## Proteome of wild-type, NatA-deficient and NatB-deficient Saccharomyces cerevisiae on glucose, on glycerol and at 37 °C (1 to 141 of 1131)

N-terminal acetyltransferases modify most yeast proteins as they leave the ribosome. NatA, whose catalytic subunit is Naa10 (Ard1) and whose auxiliary subunit is Nat1, acetylates N-termini exposed after methionine removal. NatB, with catalytic subunit Naa20 (Nat3), acetylates the initiator methionine when it is followed by an acidic residue or asparagine. Wild-type BY4741-background yeast and yeast lacking either catalytic subunit were grown in synthetic complete medium with glucose at 30 °C, or with glucose after a shift to 37 °C for two doublings. Wild-type and naa10-deficient cells were also grown with glycerol as a non-fermentable carbon source.

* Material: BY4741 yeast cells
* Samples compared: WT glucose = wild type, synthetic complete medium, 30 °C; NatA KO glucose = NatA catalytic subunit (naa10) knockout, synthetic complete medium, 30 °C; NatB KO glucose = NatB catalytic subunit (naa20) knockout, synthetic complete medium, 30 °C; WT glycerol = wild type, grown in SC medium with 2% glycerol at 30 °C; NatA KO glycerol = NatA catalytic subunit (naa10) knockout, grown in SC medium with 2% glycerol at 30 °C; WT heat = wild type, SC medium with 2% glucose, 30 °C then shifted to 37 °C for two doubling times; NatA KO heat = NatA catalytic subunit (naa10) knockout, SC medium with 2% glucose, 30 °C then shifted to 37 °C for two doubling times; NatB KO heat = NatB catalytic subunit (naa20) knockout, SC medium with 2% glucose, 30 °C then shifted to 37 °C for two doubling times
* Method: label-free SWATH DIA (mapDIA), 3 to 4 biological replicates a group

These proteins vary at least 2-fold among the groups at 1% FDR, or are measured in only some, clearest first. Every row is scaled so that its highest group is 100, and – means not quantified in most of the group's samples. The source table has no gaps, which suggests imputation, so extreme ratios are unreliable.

| symbol | protein name | WT glucose | NatA KO glucose | NatB KO glucose | WT glycerol | NatA KO glycerol | WT heat | NatA KO heat | NatB KO heat |
| --- | --- | --- | --- | --- | --- | --- | --- | --- | --- |
| DLD3 | D-2-hydroxyglutarate--pyruvate transhydrogenase DLD3 | 56 | 85 | 52 | 4 | 6 | 76 | 100 | 64 |
| CPA1 | Carbamoyl phosphate synthase arginine-specific small chain | 34 | 20 | 38 | 6 | 5 | 100 | 20 | 54 |
| SSA2 | Heat shock protein SSA2 | 73 | 77 | 97 | 15 | 5 | 100 | 89 | 89 |
| IMD4 | Inosine-5'-monophosphate dehydrogenase 4 | 70 | 46 | 72 | 7 | 22 | 100 | 44 | 72 |
| CPA2 | Carbamoyl phosphate synthase arginine-specific large chain | 74 | 69 | 49 | 41 | 7 | 60 | 100 | 46 |
| YNR034W-A | Uncharacterized protein YNR034W-A | 3 | 6 | 20 | 26 | 100 | <1 | 6 | 10 |
| MDH2 | Malate dehydrogenase, cytoplasmic | 6 | 3 | 3 | 73 | 100 | 5 | 2 | 2 |
| ARI1 | NADPH-dependent aldehyde reductase ARI1 | 53 | 40 | 66 | 11 | 11 | 66 | 79 | 100 |
| ATP15 | ATP synthase subunit epsilon, mitochondrial | 16 | 17 | 21 | 100 | 64 | 10 | 11 | 14 |
| ATO3 | Ammonia transport outward protein 3 | 4 | 9 | 2 | 72 | 100 | 5 | 18 | 2 |
| ILV5 | Ketol-acid reductoisomerase, mitochondrial | 9 | 11 | 3 | 100 | 94 | 30 | 6 | 3 |
| SNZ1 | Pyridoxal 5'-phosphate synthase subunit SNZ1 | 19 | 29 | 6 | 100 | 15 | 5 | 54 | 14 |
| AHP1 | Peroxiredoxin AHP1 | 57 | 41 | 89 | 8 | 13 | 57 | 29 | 100 |
| GPP1 | Glycerol-1-phosphate phosphohydrolase 1 | 56 | 100 | 68 | 9 | 11 | 66 | 73 | 66 |
| CDC48 | Cell division control protein 48 | 30 | 33 | 10 | 97 | 100 | 47 | 10 | 9 |
| ALD4 | Potassium-activated aldehyde dehydrogenase, mitochondrial | 1 | <1 | 2 | 100 | 69 | 2 | 2 | 3 |
| HSP12 | 12 kDa heat shock protein | 6 | 9 | 21 | 38 | 100 | 3 | 9 | 16 |
| 4/YHR215W/YBR093C/YBR092C/YAR071W |  | 58 | 64 | 100 | 13 | 23 | 70 | 71 | 98 |
| HBT1 | Protein HBT1 | 2 | 3 | 7 | 39 | 100 | 2 | 6 | 5 |
| UTR2 | Congo red hypersensitive protein 2 | 78 | 55 | 87 | 11 | 10 | 100 | 67 | 68 |
| GUT2 | Glycerol-3-phosphate dehydrogenase, mitochondrial | 4 | 3 | 6 | 91 | 100 | 3 | 2 | 7 |
| KGD2 | Dihydrolipoyllysine-residue succinyltransferase component of 2-oxoglutarate dehydrogenase complex, mitochondrial | 7 | 6 | 10 | 100 | 61 | 7 | 5 | 9 |
| URA1 | Dihydroorotate dehydrogenase (fumarate) | 99 | 18 | 15 | 25 | 22 | 100 | 24 | 16 |
| AAH1 | Adenine deaminase | 75 | 54 | 37 | 18 | 12 | 100 | 56 | 26 |
| GLY1 | Low specificity L-threonine aldolase | 88 | 100 | 78 | 14 | 13 | 92 | 100 | 67 |
| MSC1 | Meiotic sister chromatid recombination protein 1 | 8 | 7 | 20 | 44 | 100 | 3 | 5 | 7 |
| NAT1 | N-terminal acetyltransferase A complex subunit NAT1 | 100 | 23 | 83 | 73 | 9 | 96 | 15 | 85 |
| SPE1 | Ornithine decarboxylase | 35 | 95 | 21 | 10 | 10 | 32 | 100 | 18 |
| RPL24B | Large ribosomal subunit protein eL24B | 55 | 54 | 10 | 100 | 77 | 79 | 17 | 9 |
| ACH1 | Acetyl-CoA hydrolase | 13 | 8 | 9 | 100 | 75 | 7 | 5 | 7 |
| MCR1 | NADH-cytochrome b5 reductase 2 | 20 | 19 | 40 | 70 | 100 | 9 | 8 | 20 |
| HIS1 | ATP phosphoribosyltransferase | 84 | 87 | 51 | 17 | 14 | 72 | 100 | 40 |
| GLC3 | 1,4-alpha-glucan-branching enzyme | 6 | 3 | 9 | 78 | 100 | 2 | 6 | 9 |
| HSP26 | Heat shock protein 26 | 4 | 2 | 11 | 46 | 100 | 2 | 8 | 13 |
| DCS2 | Inactive diphosphatase DCS2 | 6 | 5 | 12 | 77 | 100 | 3 | 7 | 7 |
| SUC2 | Invertase 2 | 16 | 18 | 21 | 76 | 100 | 7 | 7 | 15 |
| ATP1 | ATP synthase subunit alpha, mitochondrial | 9 | 8 | 6 | 100 | 61 | 8 | 6 | 7 |
| NDI1 | Rotenone-insensitive NADH-ubiquinone oxidoreductase, mitochondrial | 7 | 6 | 8 | 100 | 49 | 5 | 5 | 6 |
| OM45 | Mitochondrial outer membrane protein OM45 | 4 | 3 | 7 | 97 | 100 | 3 | 4 | 7 |
| NQM1 | Transaldolase NQM1 | 2 | 2 | 4 | 89 | 100 | 2 | 3 | 7 |
| DLD1 | D-lactate dehydrogenase [cytochrome] 1, mitochondrial | 28 | 44 | 17 | 100 | 99 | 21 | 34 | 14 |
| INH1 | F(1)-ATPase inhibitor IF(1), mitochondrial | 5 | 2 | 10 | 100 | 59 | 4 | 3 | 7 |
| GRX8 | Glutaredoxin-8 | 43 | 31 | 89 | 24 | 15 | 46 | 35 | 100 |
| 52/YPR158W-B/YPR158W-A/YPR158C-D/YPR158C |  | 52 | 17 | 81 | 21 | 15 | 61 | 17 | 100 |
| ATP5 | ATP synthase subunit 5, mitochondrial | 19 | 17 | 16 | 100 | 82 | 12 | 11 | 13 |
| SDH1 | Succinate dehydrogenase [ubiquinone] flavoprotein subunit, mitochondrial | 6 | 3 | 5 | 100 | 70 | 5 | 6 | 7 |
| AMS1 | Alpha-mannosidase | 3 | 4 | 9 | 31 | 100 | 2 | 8 | 12 |
| RTC3 | Restriction of telomere capping protein 3 | 11 | 13 | 30 | 27 | 100 | 5 | 27 | 22 |
| SAM1 | S-adenosylmethionine synthase 1 | 100 | 81 | 64 | 14 | 7 | 60 | 56 | 50 |
| ARG1 | Argininosuccinate synthase | 69 | 46 | 31 | 46 | 19 | 100 | 71 | 26 |
| MRPS8 | Small ribosomal subunit protein uS8m | 43 | 44 | 15 | 100 | 80 | 43 | 30 | 12 |
| INO1 | Inositol-3-phosphate synthase | 16 | 5 | 9 | 53 | 100 | 4 | 4 | 11 |
| ARD1 | N-terminal acetyltransferase A complex catalytic subunit ARD1 | 76 | 18 | 40 | 82 | 16 | 100 | 14 | 42 |
| SBA1 | Co-chaperone protein SBA1 | 24 | 55 | 22 | 27 | 100 | 25 | 74 | 20 |
| ADH1 | Alcohol dehydrogenase 1 | 83 | 70 | 98 | 14 | 23 | 89 | 84 | 100 |
| GPH1 | Glycogen phosphorylase | 5 | 3 | 9 | 65 | 100 | 3 | 11 | 12 |
| ALD3 | Aldehyde dehydrogenase [NAD(P)+] 2 | 4 | 4 | 12 | 63 | 100 | 3 | 5 | 8 |
| AIM41 | Altered inheritance of mitochondria protein 41, mitochondrial | 16 | 17 | 24 | 68 | 100 | 7 | 11 | 9 |
| 54/YPR158W-B/YPR158W-A/YPR158C-D/YPR158C |  | 65 | 18 | 79 | 28 | 24 | 89 | 31 | 100 |
| 2/YIL053W/YER062C |  | 67 | 87 | 64 | 18 | 19 | 100 | 92 | 77 |
| ARO10 | Transaminated amino acid decarboxylase | 23 | 7 | 7 | 100 | 32 | 27 | 23 | 8 |
| DRE2 | Fe-S cluster assembly protein DRE2 | 85 | 55 | 100 | 16 | 16 | 75 | 65 | 69 |
| YOR020W-A | Uncharacterized protein YOR020W-A | 16 | 9 | 8 | 49 | 100 | 4 | 6 | 8 |
| HEM15 | Ferrochelatase, mitochondrial | 41 | 39 | 22 | 100 | 86 | 38 | 28 | 16 |
| RPS31 | Ubiquitin-ribosomal protein eS31 fusion protein | 24 | 4 | 3 | 72 | 63 | 100 | 41 | 3 |
| EMP24 | Endosomal protein P24B | 49 | 49 | 15 | 100 | 96 | 68 | 20 | 17 |
| CAR2 | Ornithine aminotransferase | 8 | 8 | 4 | 100 | 64 | 10 | 16 | 12 |
| GPP2 | Glycerol-1-phosphate phosphohydrolase 2 | 39 | 32 | 56 | 16 | 14 | 53 | 38 | 100 |
| ZTA1 | Probable quinone oxidoreductase | 13 | 14 | 8 | 100 | 97 | 18 | 18 | 15 |
| RIB4 | 6,7-dimethyl-8-ribityllumazine synthase | 84 | 27 | 23 | 100 | 70 | 66 | 20 | 21 |
| HXK1 | Hexokinase-1 | 4 | 4 | 7 | 62 | 100 | 5 | 11 | 8 |
| 7/YNL284C-B/YNL284C-A/YMR046C/YMR045C/YD |  | 69 | 63 | 87 | 19 | 18 | 95 | 64 | 100 |
| COX2 | Cytochrome c oxidase subunit 2 | 15 | 6 | 13 | 100 | 98 | 8 | 9 | 10 |
| CYT1 | Cytochrome c1, heme protein, mitochondrial | 12 | 6 | 11 | 100 | 77 | 9 | 8 | 10 |
| FSH1 | Family of serine hydrolases 1 | 53 | 40 | 100 | 18 | 17 | 53 | 59 | 78 |
| 31/YPR158W-B/YPR158C-D/YPR137C-B/YPL257W |  | 100 | 31 | 71 | 25 | 15 | 91 | 37 | 72 |
| 2/YGL245W/reverse_YLR309C |  | 64 | 62 | 12 | 89 | 86 | 100 | 50 | 14 |
| HCH1 | Hsp90 co-chaperone HCH1 | 39 | 49 | 66 | 23 | 17 | 78 | 100 | 99 |
| ATP4 | ATP synthase subunit 4, mitochondrial | 10 | 7 | 13 | 100 | 57 | 9 | 8 | 8 |
| YEF3 | Elongation factor 3A | 91 | 100 | 63 | 15 | 11 | 62 | 69 | 61 |
| BAT2 | Branched-chain-amino-acid aminotransferase, cytosolic | 8 | 16 | 8 | 71 | 100 | 13 | 25 | 11 |
| ENO1 | Enolase 1 | 10 | 17 | 17 | 84 | 100 | 9 | 17 | 15 |
| TDH1 | Glyceraldehyde-3-phosphate dehydrogenase 1 | 4 | 5 | 10 | 66 | 100 | 4 | 14 | 9 |
| PGA3 | Plasma membrane-associated coenzyme Q6 reductase PGA3 | 60 | 68 | 76 | 13 | 27 | 61 | 86 | 100 |
| 5/YMR046C/YMR045C/YDR170W-A/YBL005W-B/YB |  | 85 | 86 | 100 | 5 | 5 | 40 | 26 | 41 |
| RIP1 | Cytochrome b-c1 complex subunit Rieske, mitochondrial | 12 | 9 | 15 | 100 | 76 | 11 | 8 | 10 |
| ATP16 | ATP synthase subunit delta, mitochondrial | 10 | 9 | 10 | 100 | 52 | 9 | 8 | 8 |
| HXT3 | Low-affinity glucose transporter HXT3 | 42 | 59 | 38 | 17 | 16 | 48 | 100 | 57 |
| LSC2 | Succinate--CoA ligase [ADP-forming] subunit beta, mitochondrial | 9 | 5 | 10 | 100 | 54 | 11 | 12 | 11 |
| GDH2 | NAD-specific glutamate dehydrogenase | 6 | 5 | 8 | 100 | 99 | 5 | 7 | 9 |
| COX4 | Cytochrome c oxidase subunit 4, mitochondrial | 16 | 11 | 18 | 100 | 84 | 11 | 8 | 11 |
| SMD2 | Small nuclear ribonucleoprotein Sm D2 | 65 | 17 | 100 | 40 | 32 | 56 | 16 | 71 |
| TYS1 | Tyrosine--tRNA ligase, cytoplasmic | 59 | 98 | 62 | 30 | 17 | 56 | 100 | 58 |
| MDH1 | Malate dehydrogenase, mitochondrial | 10 | 10 | 12 | 100 | 94 | 8 | 10 | 9 |
| OM14 | Mitochondrial outer membrane protein OM14 | 17 | 12 | 18 | 73 | 100 | 10 | 9 | 25 |
| KGD1 | 2-oxoglutarate dehydrogenase, mitochondrial | 10 | 9 | 11 | 100 | 57 | 10 | 9 | 9 |
| 28/YPR158C-D/YPR158C-C/YPR137C-B/YPR137C |  | 51 | 8 | 28 | 28 | 16 | 100 | 13 | 25 |
| QCR7 | Cytochrome b-c1 complex subunit 7, mitochondrial | 9 | 6 | 8 | 100 | 76 | 10 | 7 | 7 |
| ATP2 | ATP synthase subunit beta, mitochondrial | 11 | 13 | 15 | 100 | 69 | 11 | 9 | 11 |
| TMA10 | Translation machinery-associated protein 10 | 3 | 4 | 7 | 45 | 100 | 5 | 8 | 15 |
| NGR1 | Negative growth regulatory protein NGR1 | 47 | 43 | 15 | 100 | 97 | 34 | 18 | 14 |
| YPR127W | Putative pyridoxal reductase | 9 | 7 | 11 | 56 | 100 | 10 | 8 | 13 |
| FMP46 | Putative redox protein FMP46, mitochondrial | 8 | 15 | 12 | 86 | 100 | 9 | 16 | 14 |
| YGR130C | Uncharacterized protein YGR130C | 30 | 29 | 37 | 93 | 100 | 15 | 20 | 14 |
| BMH2 | Protein BMH2 | 22 | 54 | 22 | 26 | 100 | 17 | 29 | 13 |
| TIM11 | ATP synthase subunit e, mitochondrial | 28 | 18 | 35 | 100 | 73 | 15 | 14 | 21 |
| ATP7 | ATP synthase subunit d, mitochondrial | 11 | 10 | 14 | 100 | 60 | 11 | 10 | 10 |
| COR1 | Cytochrome b-c1 complex subunit 1, mitochondrial | 11 | 9 | 15 | 100 | 71 | 10 | 11 | 14 |
| LSC1 | Succinate--CoA ligase [ADP-forming] subunit alpha, mitochondrial | 13 | 10 | 16 | 100 | 67 | 13 | 11 | 14 |
| YPR010C-A | UPF0495 protein YPR010C-A | 14 | 10 | 29 | 100 | 54 | 9 | 12 | 23 |
| GCY1 | Glycerol 2-dehydrogenase (NADP(+)) | 7 | 11 | 16 | 83 | 100 | 6 | 20 | 14 |
| SDH2 | Succinate dehydrogenase [ubiquinone] iron-sulfur subunit, mitochondrial | 12 | 9 | 12 | 100 | 81 | 10 | 9 | 12 |
| PGM2 | Phosphoglucomutase 2 | 10 | 7 | 19 | 100 | 80 | 8 | 12 | 24 |
| QCR2 | Cytochrome b-c1 complex subunit 2, mitochondrial | 9 | 8 | 16 | 100 | 60 | 9 | 9 | 16 |
| ASN1 | Asparagine synthetase [glutamine-hydrolyzing] 1 | 49 | 63 | 33 | 25 | 28 | 62 | 100 | 35 |
| BUD20 | Bud site selection protein 20 | 100 | 81 | 75 | 10 | 18 | 64 | 40 | 8 |
| HXT1 | Low-affinity glucose transporter HXT1 | 68 | 54 | 41 | 19 | 19 | 100 | 63 | 56 |
| DUR1,2 | Urea amidolyase | 16 | 51 | 15 | 23 | 100 | 27 | 52 | 15 |
| GOR1 | Glyoxylate reductase 1 | 6 | 7 | 14 | 100 | 84 | 8 | 15 | 18 |
| YNL015W | PBI2-like protein | 11 | 11 | 17 | 88 | 100 | 9 | 12 | 10 |
| GLO1 | Glyoxalase I | 24 | 27 | 23 | 85 | 100 | 19 | 18 | 18 |
| PHO3 | Constitutive acid phosphatase | 58 | 48 | 80 | 19 | 27 | 87 | 84 | 100 |
| MET14 | Adenylyl-sulfate kinase | 72 | 43 | 100 | 37 | 13 | 31 | 15 | 71 |
| 2/YMR170C/YMR169C |  | 6 | 7 | 14 | 57 | 100 | 7 | 9 | 15 |
| FUM1 | Fumarate hydratase, mitochondrial | 18 | 18 | 16 | 100 | 60 | 21 | 21 | 18 |
| GLK1 | Glucokinase-1 | 11 | 10 | 13 | 100 | 98 | 10 | 13 | 20 |
| CIT1 | Citrate synthase, mitochondrial | 12 | 10 | 16 | 100 | 67 | 12 | 13 | 16 |
| YDJ1 | Mitochondrial protein import protein MAS5 | 59 | 57 | 57 | 39 | 26 | 100 | 100 | 92 |
| 2/YEL054C/YDR418W |  | 36 | 100 | 54 | 3 | 5 | 6 | 12 | 23 |
| ACO1 | Aconitate hydratase, mitochondrial | 28 | 52 | 20 | 100 | 58 | 25 | 36 | 17 |
| ERG25 | C-4 methylsterol oxidase ERG25 | 34 | 45 | 45 | 11 | 15 | 22 | 48 | 100 |
| PET9 | ADP,ATP carrier protein 2 | 20 | 15 | 15 | 100 | 80 | 20 | 19 | 23 |
| PEP4 | Saccharopepsin | 29 | 39 | 54 | 54 | 100 | 19 | 25 | 40 |
| BAR1 | Barrierpepsin | 53 | 11 | 100 | 11 | 11 | 28 | 10 | 51 |
| 2/YMR105C/YKL127W |  | 25 | 24 | 21 | 79 | 100 | 18 | 23 | 25 |
| HIS4 | Histidine biosynthesis trifunctional protein | 66 | 100 | 36 | 23 | 15 | 40 | 82 | 24 |
| PRB1 | Cerevisin | 9 | 16 | 21 | 61 | 100 | 10 | 25 | 30 |
| 3/YOL086C/YMR303C/YBR145W |  | 13 | 20 | 27 | 93 | 100 | 17 | 17 | 25 |
| FAU1 | 5-formyltetrahydrofolate cyclo-ligase | 76 | 17 | 88 | 47 | 11 | 100 | 15 | 84 |
| COX12 | Cytochrome c oxidase subunit 12, mitochondrial | 21 | 15 | 32 | 100 | 77 | 9 | 9 | 15 |
| YNK1 | Nucleoside diphosphate kinase | 19 | 24 | 27 | 100 | 66 | 18 | 18 | 21 |

The glycerol-grown groups stand apart, with higher levels of mitochondrial and respiratory proteins and of glycerol-utilisation and gluconeogenic enzymes such as GUT2, MDH2, ALD4, KGD2 and ATP15, as expected for respiratory growth. The NatA auxiliary subunit NAT1 falls in the naa10 knockout under every condition, consistent with loss of its catalytic partner.